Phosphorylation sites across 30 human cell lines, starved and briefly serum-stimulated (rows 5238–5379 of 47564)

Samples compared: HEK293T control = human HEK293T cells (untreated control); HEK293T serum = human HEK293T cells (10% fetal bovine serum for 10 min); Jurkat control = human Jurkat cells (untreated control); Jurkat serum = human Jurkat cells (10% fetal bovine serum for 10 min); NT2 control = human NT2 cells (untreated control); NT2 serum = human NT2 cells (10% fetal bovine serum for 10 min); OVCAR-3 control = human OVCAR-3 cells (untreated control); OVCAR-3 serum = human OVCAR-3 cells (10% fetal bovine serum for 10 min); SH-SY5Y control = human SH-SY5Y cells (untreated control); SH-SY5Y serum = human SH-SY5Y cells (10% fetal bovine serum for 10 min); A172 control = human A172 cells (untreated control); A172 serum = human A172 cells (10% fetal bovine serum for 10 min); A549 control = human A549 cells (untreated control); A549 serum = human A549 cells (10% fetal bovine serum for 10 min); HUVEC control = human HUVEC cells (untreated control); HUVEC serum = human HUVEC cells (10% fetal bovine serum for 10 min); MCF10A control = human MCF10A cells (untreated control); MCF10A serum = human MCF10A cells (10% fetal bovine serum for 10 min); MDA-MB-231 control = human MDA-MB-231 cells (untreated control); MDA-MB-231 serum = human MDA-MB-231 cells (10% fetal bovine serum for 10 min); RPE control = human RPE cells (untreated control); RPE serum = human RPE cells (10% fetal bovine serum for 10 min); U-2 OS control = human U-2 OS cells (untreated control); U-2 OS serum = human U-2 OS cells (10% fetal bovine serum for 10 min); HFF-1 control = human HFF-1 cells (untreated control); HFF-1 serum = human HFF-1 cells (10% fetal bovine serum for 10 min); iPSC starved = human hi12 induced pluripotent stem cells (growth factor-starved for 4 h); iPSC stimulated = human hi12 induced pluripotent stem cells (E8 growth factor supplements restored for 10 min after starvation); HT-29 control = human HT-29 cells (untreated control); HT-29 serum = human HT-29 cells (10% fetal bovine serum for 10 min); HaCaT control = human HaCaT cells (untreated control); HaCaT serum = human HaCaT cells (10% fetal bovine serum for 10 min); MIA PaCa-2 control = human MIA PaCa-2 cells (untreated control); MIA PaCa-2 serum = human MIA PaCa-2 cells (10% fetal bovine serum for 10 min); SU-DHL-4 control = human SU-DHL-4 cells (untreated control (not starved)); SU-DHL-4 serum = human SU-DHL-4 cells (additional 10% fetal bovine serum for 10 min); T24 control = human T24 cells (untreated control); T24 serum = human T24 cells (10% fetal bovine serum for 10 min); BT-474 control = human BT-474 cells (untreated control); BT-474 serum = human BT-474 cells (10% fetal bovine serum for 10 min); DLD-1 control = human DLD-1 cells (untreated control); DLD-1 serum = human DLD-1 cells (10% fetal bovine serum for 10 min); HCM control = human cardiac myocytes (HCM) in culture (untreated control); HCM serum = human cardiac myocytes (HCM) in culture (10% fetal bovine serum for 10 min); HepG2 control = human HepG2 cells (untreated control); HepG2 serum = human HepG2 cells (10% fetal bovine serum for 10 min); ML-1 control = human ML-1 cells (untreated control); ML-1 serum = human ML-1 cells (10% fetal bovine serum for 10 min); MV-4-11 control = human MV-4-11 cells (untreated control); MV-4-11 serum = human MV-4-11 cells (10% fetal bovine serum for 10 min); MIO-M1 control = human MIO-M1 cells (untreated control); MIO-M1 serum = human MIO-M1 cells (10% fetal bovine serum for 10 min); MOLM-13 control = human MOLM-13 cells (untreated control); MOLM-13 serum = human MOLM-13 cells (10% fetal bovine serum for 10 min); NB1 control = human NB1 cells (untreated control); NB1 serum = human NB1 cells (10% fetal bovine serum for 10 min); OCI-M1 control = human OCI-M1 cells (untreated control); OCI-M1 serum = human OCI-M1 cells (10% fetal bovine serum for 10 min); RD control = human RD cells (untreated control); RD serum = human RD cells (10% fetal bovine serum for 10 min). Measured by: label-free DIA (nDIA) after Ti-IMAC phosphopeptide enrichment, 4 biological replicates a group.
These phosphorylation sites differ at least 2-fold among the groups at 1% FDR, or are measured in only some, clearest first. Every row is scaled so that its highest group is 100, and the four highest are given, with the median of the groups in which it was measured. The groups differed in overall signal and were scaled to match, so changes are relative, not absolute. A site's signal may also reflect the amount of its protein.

EFTUD2 S944 [Q15029]: SU-DHL-4 control (100), SU-DHL-4 serum (87), HUVEC control (29), OVCAR-3 control (25), median of 56 (5); DENND2B S48 [P78524]: HFF-1 control (100), RD control (78), RD serum (66), A172 control (66), median of 48 (11); MORC3 S514 [Q14149]: OCI-M1 control (100), OCI-M1 serum (79), MV-4-11 control (30), DLD-1 serum (27), median of 58 (4); TJP2 S170 [Q9UDY2]: HaCaT serum (100), T24 serum (76), HT-29 serum (70), HT-29 control (69), median of 40 (6); OFD1 S735 [O75665]: MCF10A control (100), HaCaT serum (99), RPE serum (93), ML-1 serum (87), median of 48 (24); MYBBP1A S1310 [Q9BQG0]: MOLM-13 serum (100), SU-DHL-4 control (94), OCI-M1 serum (91), SU-DHL-4 serum (81), median of 46 (15); TDRD3 S445 [Q9H7E2]: MCF10A serum (100), MOLM-13 serum (32), MCF10A control (28), MOLM-13 control (27), median of 28 (11); PTPN2 S293 [P17706]: Jurkat serum (100), Jurkat control (100), SU-DHL-4 control (51), SU-DHL-4 serum (41), median of 52 (6); EPC1 S357 [Q9H2F5]: Jurkat control (100), Jurkat serum (85), MV-4-11 serum (75), MV-4-11 control (69), median of 56 (22); PACS2 S416 [Q86VP3]: HFF-1 serum (100), HFF-1 control (51), HUVEC serum (41), HCM control (39), median of 56 (10); MAP7D3 S533 [Q8IWC1]: MDA-MB-231 serum (100), MDA-MB-231 control (93), HEK293T control (50), HEK293T serum (45), median of 48 (6); LMTK2 S1450 [Q8IWU2]: HT-29 serum (100), HT-29 control (72), OCI-M1 control (61), OCI-M1 serum (56), median of 48 (5); SLK S340 [Q9H2G2]: MIA PaCa-2 serum (100), MIA PaCa-2 control (51), MCF10A control (37), HUVEC control (35), median of 60 (4); INA S30 [Q16352]: NB1 serum (100), NB1 control (64), SH-SY5Y serum (11), SH-SY5Y control (11), median of 20 (4); HAUS6 S406 [Q7Z4H7]: MIA PaCa-2 control (100), MCF10A serum (91), A549 serum (90), MV-4-11 serum (52), median of 42 (25); FLNA S977 [P21333]: HFF-1 control (100), MIO-M1 control (97), MIO-M1 serum (96), HFF-1 serum (71), median of 38 (10).
UNK S447 [Q9C0B0]: SH-SY5Y serum (100), NB1 control (80), NB1 serum (79), SH-SY5Y control (77), median of 32 (13); AMPD2 S22 [Q01433]: MIO-M1 serum (100), HFF-1 control (60), HCM control (55), RD control (52), median of 54 (6); ABCC2 S283 [Q92887]: HepG2 control (100), A549 control (86), HepG2 serum (57), MCF10A control (57), median of 12 (23); FOXK1 S472 [P85037]: SU-DHL-4 control (100), HT-29 serum (99), HT-29 control (78), SU-DHL-4 serum (72), median of 60 (18); DLG5 S1115 [Q8TDM6]: MCF10A serum (100), MCF10A control (99), ML-1 serum (74), HFF-1 serum (60), median of 46 (28); GAB1 T503 [Q13480]: HepG2 serum (100), SH-SY5Y control (81), HepG2 control (78), OCI-M1 serum (77), median of 54 (25); LNPEP S91 [Q9UIQ6]: SU-DHL-4 control (100), SU-DHL-4 serum (64), MV-4-11 control (37), OVCAR-3 serum (36), median of 32 (6); BICC1 S799 [Q9H694]: HFF-1 control (100), A549 control (95), A549 serum (85), RPE control (65), median of 34 (3); ARHGAP42 S811 [A6NI28]: HCM control (100), NB1 serum (75), NB1 control (74), RD serum (74), median of 40 (9); ARAP3 S1444 [Q8WWN8]: HUVEC serum (100), HUVEC control (84), MCF10A serum (62), MCF10A control (53), median of 54 (13); ERRFI1 S251 [Q9UJM3]: MIA PaCa-2 serum (100), MIA PaCa-2 control (89), HepG2 control (32), ML-1 serum (29), median of 50 (7); ALYREF S94 [Q86V81]: MV-4-11 serum (100), MV-4-11 control (96), MOLM-13 control (24), HaCaT serum (19), median of 40 (2); RAPH1 S933 [Q70E73]: HCM serum (100), MIO-M1 serum (99), ML-1 serum (97), RPE serum (85), median of 34 (12); IKZF2 S56 [Q9UKS7]: Jurkat control (100), Jurkat serum (95), SU-DHL-4 serum (53), SU-DHL-4 control (43), median of 38 (2); USP42 S1263 [Q9H9J4]: Jurkat control (100), Jurkat serum (66), SU-DHL-4 serum (19), NT2 control (18), median of 40 (7); STK26 S4 [Q9P289]: iPSC starved (100), iPSC stimulated (95), Jurkat control (94), Jurkat serum (90), median of 56 (48).
HSPB1 S176 [P04792]: MIO-M1 serum (100), HFF-1 serum (98), MIO-M1 control (90), HUVEC control (74), median of 46 (28); PARP4 S1186 [Q9UKK3]: HCM serum (100), HFF-1 serum (58), MCF10A serum (43), RPE serum (39), median of 42 (3); RAP1GAP S441 [P47736]: HT-29 control (100), HT-29 serum (68), HepG2 control (45), BT-474 control (41), median of 50 (5); MINK1 S918 [Q8N4C8]: MCF10A control (100), A172 serum (85), HaCaT serum (83), MCF10A serum (80), median of 40 (6); MINK1 S601 [Q8N4C8]: HaCaT serum (100), MIA PaCa-2 control (88), MIA PaCa-2 serum (83), HaCaT control (81), median of 60 (7); SMARCC1 S310 [Q92922]: NT2 control (100), SH-SY5Y control (81), SU-DHL-4 control (66), SU-DHL-4 serum (52), median of 60 (4); ZMYND8 S24 [Q9ULU4]: HepG2 serum (100), HT-29 serum (71), HepG2 control (60), HT-29 control (58), median of 48 (11); POC1B S321 [Q8TC44]: SU-DHL-4 control (100), SU-DHL-4 serum (95), NB1 control (27), MDA-MB-231 serum (20), median of 58 (6); EPB41L5 S436 [Q9HCM4]: MCF10A serum (100), ML-1 serum (77), HUVEC serum (44), iPSC stimulated (40), median of 54 (15); OBSL1 S10 [O75147]: A172 control (100), RD control (90), ML-1 control (76), OCI-M1 control (69), median of 44 (16); PCBP2 S187 [Q15366]: NB1 control (100), NB1 serum (91), HCM control (88), RD control (84), median of 22 (52); VIM S299 [P08670]: HFF-1 control (100), HFF-1 serum (87), HCM control (49), HCM serum (47), median of 44 (11); PARD3B S1184 [Q8TEW8]: HFF-1 control (100), HFF-1 serum (67), OVCAR-3 control (46), OVCAR-3 serum (43), median of 44 (4); CEP135 S1130 [Q66GS9]: Jurkat serum (100), HEK293T control (98), HEK293T serum (96), Jurkat control (90), median of 38 (33); TNS3 Y855 [Q68CZ2]: HepG2 control (100), HepG2 serum (88), A549 control (65), A549 serum (59), median of 34 (5); UBE2T S184 [Q9NPD8]: MDA-MB-231 serum (100), MIO-M1 serum (86), MDA-MB-231 control (55), OVCAR-3 serum (48), median of 38 (11).
SLC38A10 S685 [Q9HBR0]: HFF-1 control (100), HFF-1 serum (84), HCM serum (36), HCM control (34), median of 26 (<1); ALDOA T241 [P04075]: NB1 control (100), RD control (91), NB1 serum (91), HepG2 serum (85), median of 38 (3); MTCL1 S1791 [Q9Y4B5]: HFF-1 serum (100), HCM serum (97), HUVEC serum (78), HUVEC control (71), median of 50 (8); GAPDH S333 [P04406]: RPE control (100), HCM control (75), NT2 control (62), NT2 serum (61), median of 58 (18); DCAF5 S794 [Q96JK2]: BT-474 serum (100), BT-474 control (79), HepG2 control (73), HepG2 serum (55), median of 60 (15); SMURF1 S200 [Q9HCE7]: A549 control (100), A549 serum (83), NT2 control (75), NT2 serum (61), median of 40 (20); TTC38 S5 [Q5R3I4]: HepG2 serum (100), HepG2 control (90), OCI-M1 control (16), MDA-MB-231 serum (16), median of 22 (2); CLSPN S1316 [Q9HAW4]: OCI-M1 serum (100), MOLM-13 serum (83), MOLM-13 control (83), OCI-M1 control (73), median of 56 (18); CNTROB S62 [Q8N137]: HepG2 serum (100), HepG2 control (89), HCM serum (88), HCM control (82), median of 56 (52); TRIP12 S942 [Q14669]: Jurkat control (100), OCI-M1 serum (97), Jurkat serum (96), OCI-M1 control (85), median of 60 (28); SHC3 S474 [Q92529]: HCM control (100), RPE control (86), RPE serum (46), HCM serum (31), median of 28 (8); TJP2 S150 [Q9UDY2]: MCF10A serum (100), iPSC stimulated (81), MCF10A control (71), iPSC starved (67), median of 44 (10); ZNRF1 S52 [Q8ND25]: SH-SY5Y control (100), HUVEC control (75), MDA-MB-231 control (74), NB1 control (70), median of 36 (31); CTU1 T332 [Q7Z7A3]: OCI-M1 serum (100), OCI-M1 control (88), HUVEC serum (52), MV-4-11 control (44), median of 52 (22); WIPF2 S155 [Q8TF74]: ML-1 serum (100), MCF10A control (87), MIO-M1 serum (73), ML-1 control (73), median of 50 (8); SRC S17 [P12931]: A549 serum (100), A549 control (100), HFF-1 control (79), HT-29 control (78), median of 60 (19).
ABLIM1 S452 [O14639]: U-2 OS serum (100), HT-29 control (93), HT-29 serum (87), U-2 OS control (87), median of 56 (33); MTUS1 S1268 [Q9ULD2]: A549 serum (100), A549 control (76), DLD-1 serum (43), OVCAR-3 serum (37), median of 44 (5); ZNF101 S180 [Q8IZC7]: OCI-M1 control (100), OCI-M1 serum (46), Jurkat serum (43), Jurkat control (42), median of 24 (2); DDX6 S462 [P26196]: RPE control (100), RPE serum (97), HFF-1 control (82), SH-SY5Y control (57), median of 30 (17); CDCA2 S936 [Q69YH5]: MOLM-13 control (100), Jurkat serum (83), MOLM-13 serum (81), Jurkat control (73), median of 58 (19); NOM1 S135 [Q5C9Z4]: HEK293T serum (100), HEK293T control (86), T24 control (30), HaCaT control (15), median of 56 (3); NEDD4 S743 [P46934]: HFF-1 control (100), T24 control (58), HUVEC serum (40), RPE control (39), median of 40 (18); WIZ S1151 [O95785]: SH-SY5Y serum (100), BT-474 serum (96), SH-SY5Y control (83), NT2 control (63), median of 56 (19); COBLL1 T1056 [Q53SF7]: MCF10A serum (100), HepG2 serum (59), HFF-1 serum (54), MCF10A control (51), median of 38 (5); ZNF574 S298 [Q6ZN55]: MV-4-11 serum (100), MV-4-11 control (91), OCI-M1 control (68), OCI-M1 serum (63), median of 56 (14); ARID1A S301 [O14497]: SH-SY5Y control (100), NT2 control (77), DLD-1 serum (68), SH-SY5Y serum (68), median of 52 (19); ZW10 S12 [O43264]: MV-4-11 control (100), T24 control (97), MV-4-11 serum (95), HaCaT serum (85), median of 44 (7); JADE1 S703 [Q6IE81]: SH-SY5Y control (100), Jurkat control (94), SH-SY5Y serum (89), Jurkat serum (78), median of 38 (16); JMJD1C T1978 [Q15652]: iPSC stimulated (100), iPSC starved (97), MOLM-13 control (93), MOLM-13 serum (83), median of 60 (15); CAMKK1 S458 [Q8N5S9]: MCF10A control (100), MIO-M1 serum (96), MCF10A serum (85), MIA PaCa-2 serum (80), median of 58 (5); PTPDC1 T413 [A2A3K4]: NB1 serum (100), MDA-MB-231 serum (91), NB1 control (88), MDA-MB-231 control (73), median of 42 (6).
TACC2 S2436 [O95359]: A549 control (100), A549 serum (84), HaCaT control (28), OVCAR-3 control (25), median of 32 (9); HEXIM2 T46 [Q96MH2]: HepG2 control (100), HepG2 serum (82), ML-1 serum (81), A549 control (80), median of 52 (8); SLTM S748 [Q9NWH9]: HT-29 serum (100), HT-29 control (79), T24 control (67), MOLM-13 control (62), median of 54 (27); MLLT3 S483 [P42568]: DLD-1 serum (100), DLD-1 control (93), HEK293T control (67), A549 control (56), median of 54 (11); ARHGAP21 S682 [Q5T5U3]: HFF-1 control (100), MDA-MB-231 control (41), NB1 control (38), HCM control (35), median of 44 (11); SH3BP1 S550 [Q9Y3L3]: HaCaT serum (100), HaCaT control (99), MV-4-11 serum (76), MV-4-11 control (70), median of 58 (14); CLIP4 S581 [Q8N3C7]: ML-1 serum (100), HCM serum (63), U-2 OS serum (52), HCM control (48), median of 36 (5); GTF3C4 S604 [Q9UKN8]: NT2 control (100), NT2 serum (97), iPSC stimulated (89), iPSC starved (76), median of 54 (14); PROSER3 S356 [Q2NL68]: RPE serum (100), MOLM-13 serum (67), MOLM-13 control (66), MV-4-11 serum (59), median of 58 (21); INPP5D S960 [Q92835]: SU-DHL-4 control (100), SU-DHL-4 serum (84), OCI-M1 control (31), OCI-M1 serum (31), median of 16 (6); ADD2 T675 [P35612]: A172 control (100), A172 serum (85), iPSC starved (81), MIO-M1 control (73), median of 36 (20); EFNB3 S274 [Q15768]: RPE serum (100), SH-SY5Y serum (79), SH-SY5Y control (62), U-2 OS serum (52), median of 46 (15); LMNB1 S158 [P20700]: SU-DHL-4 serum (100), MOLM-13 serum (79), SU-DHL-4 control (67), MOLM-13 control (66), median of 56 (8); WBP11 T328 [Q9Y2W2]: OCI-M1 control (100), U-2 OS control (85), HepG2 control (77), NT2 control (67), median of 56 (13); GTF2F1 S436 [P35269]: HaCaT control (100), A549 control (45), T24 control (43), SH-SY5Y control (41), median of 50 (6); ZMYM3 T817 [Q14202]: NT2 control (100), NB1 serum (78), NB1 control (71), NT2 serum (69), median of 60 (15).
RAPGEF2 S1159 [Q9Y4G8]: HFF-1 serum (100), HFF-1 control (74), HUVEC serum (73), HCM control (68), median of 50 (12); RAB11FIP1 S500 [Q6WKZ4]: U-2 OS control (100), U-2 OS serum (92), NT2 serum (73), iPSC stimulated (61), median of 44 (28); MSL3 S367 [Q8N5Y2]: HaCaT control (100), SU-DHL-4 control (91), SH-SY5Y control (89), HEK293T control (79), median of 56 (10); MAST3 S774 [O60307]: SU-DHL-4 control (100), SU-DHL-4 serum (81), MV-4-11 serum (66), MV-4-11 control (63), median of 60 (8); RPRD2 T763 [Q5VT52]: NB1 control (100), NB1 serum (99), HT-29 control (79), HaCaT control (74), median of 58 (40); AHNAK S4522 [Q09666]: HaCaT control (100), HUVEC control (75), RPE control (62), A172 control (60), median of 34 (16); RHBDF2 S328 [Q6PJF5]: A549 serum (100), A172 serum (92), MCF10A serum (83), HUVEC serum (74), median of 56 (12); SMG9 S7 [Q9H0W8]: HepG2 control (100), BT-474 control (92), NT2 control (89), DLD-1 control (82), median of 60 (54); MKI67 T1801 [P46013]: HaCaT control (100), HaCaT serum (100), DLD-1 serum (92), DLD-1 control (92), median of 58 (40); CAMK2B S276 [Q13554]: HCM serum (100), HCM control (43), HFF-1 serum (39), HepG2 serum (31), median of 46 (3); PLCB1 S1199 [Q9NQ66]: NB1 control (100), NB1 serum (89), HepG2 control (48), HepG2 serum (41), median of 24 (20); DBR1 S514 [Q9UK59]: HaCaT control (100), HaCaT serum (81), HEK293T control (73), T24 serum (65), median of 52 (2); VCP S3 [P55072]: BT-474 control (100), BT-474 serum (98), Jurkat control (92), HepG2 control (92), median of 58 (23); ATAD2B S318 [Q9ULI0]: MV-4-11 serum (100), MV-4-11 control (94), NT2 control (93), SH-SY5Y control (91), median of 58 (39); PTPN21 S658 [Q16825]: HFF-1 serum (100), HCM serum (91), RPE serum (85), U-2 OS serum (82), median of 46 (15); AFDN S1779 [P55196]: iPSC starved (100), iPSC stimulated (91), HepG2 control (74), OVCAR-3 control (71), median of 58 (29).
EPB41 S542 [P11171]: SU-DHL-4 serum (100), SU-DHL-4 control (97), HEK293T control (65), SH-SY5Y control (61), median of 60 (7); SYNJ1 S1178 [O43426]: A172 serum (100), A172 control (76), MV-4-11 control (68), MV-4-11 serum (57), median of 60 (10); ETV3 S245 and/or S250 [P41162]: MCF10A serum (100), NT2 serum (84), SH-SY5Y serum (83), MCF10A control (71), median of 60 (26); KCTD12 S200 [Q96CX2]: HCM serum (100), HCM control (89), HUVEC serum (33), HFF-1 serum (24), median of 24 (4); UNC13B S176 [O14795]: BT-474 control (100), HUVEC serum (37), BT-474 serum (31), RPE serum (20), median of 40 (2); SPEN T1619 [Q96T58]: MIA PaCa-2 serum (100), HaCaT control (94), MIA PaCa-2 control (93), HaCaT serum (83), median of 42 (2); METTL3 S350 [Q86U44]: NT2 serum (100), SU-DHL-4 serum (84), SU-DHL-4 control (70), ML-1 control (69), median of 44 (25); TNIP1 S442 [Q15025]: A172 control (100), MDA-MB-231 control (98), MDA-MB-231 serum (96), A172 serum (90), median of 54 (47); RAB1B S75 [Q9H0U4]: HUVEC control (100), HUVEC serum (90), MIO-M1 serum (88), HepG2 serum (83), median of 52 (38); TSC22D4 S165 [Q9Y3Q8]: HFF-1 control (100), MIO-M1 control (93), MIO-M1 serum (84), MIA PaCa-2 serum (75), median of 60 (17); STK3 T336 [Q13188]: HFF-1 serum (100), HCM control (64), HCM serum (59), HFF-1 control (52), median of 60 (10); IRGQ S44 [Q8WZA9]: SU-DHL-4 serum (100), NB1 control (66), SU-DHL-4 control (65), NB1 serum (64), median of 52 (7); PCNX3 S1955 [Q9H6A9]: HaCaT control (100), HaCaT serum (66), OVCAR-3 control (62), T24 control (47), median of 24 (4); TJP1 S968 [Q07157]: A549 control (100), A549 serum (95), ML-1 control (34), DLD-1 control (32), median of 50 (8); MED14 S977 [O60244]: U-2 OS serum (100), T24 serum (65), MDA-MB-231 serum (53), MDA-MB-231 control (46), median of 50 (18); TACC3 S434 [Q9Y6A5]: Jurkat control (100), OVCAR-3 serum (60), OVCAR-3 control (57), T24 serum (45), median of 52 (6).
DMD S3549 [P11532]: HUVEC serum (100), HUVEC control (72), A172 control (70), A172 serum (65), median of 32 (16); RAI1 S345 [Q7Z5J4]: SH-SY5Y control (100), SH-SY5Y serum (88), SU-DHL-4 control (72), HT-29 control (61), median of 54 (22); ARHGEF1 S520 [Q92888]: MOLM-13 serum (100), MOLM-13 control (88), SU-DHL-4 control (39), MV-4-11 serum (23), median of 22 (4); NUP50 S270 [Q9UKX7]: T24 control (100), HEK293T serum (83), iPSC stimulated (80), NT2 control (67), median of 56 (11); COBL S347 [O75128]: BT-474 serum (100), BT-474 control (90), iPSC stimulated (75), DLD-1 serum (64), median of 28 (18); DUSP9 S16 [Q99956]: HepG2 control (100), HepG2 serum (97), HEK293T control (8), HEK293T serum (7), median of 18 (1); SLC6A15 S675 [Q9H2J7]: MCF10A serum (100), HEK293T serum (76), MCF10A control (73), HEK293T control (56), median of 20 (7); WNK1 S174 [Q9H4A3]: MIA PaCa-2 control (100), MIA PaCa-2 serum (99), MIO-M1 control (74), U-2 OS control (58), median of 60 (26); MYCBP T56 [Q99417]: HEK293T serum (100), MOLM-13 serum (88), MOLM-13 control (74), MV-4-11 serum (59), median of 50 (13); KRT80 S396 [Q6KB66]: A172 serum (100), A172 control (89), HaCaT serum (37), HaCaT control (35), median of 28 (8); CLIP1 T182 [P30622]: T24 control (100), OVCAR-3 control (68), A549 serum (67), A549 control (64), median of 60 (13); MYO18A S83 [Q92614]: A549 control (100), A549 serum (93), HaCaT control (70), MIA PaCa-2 control (62), median of 54 (18); UGDH S476 [O60701]: HepG2 serum (100), HepG2 control (97), HUVEC control (15), HCM serum (14), median of 34 (2); ABCC5 S67 [O15440]: HaCaT control (100), HaCaT serum (67), BT-474 control (62), BT-474 serum (42), median of 50 (7).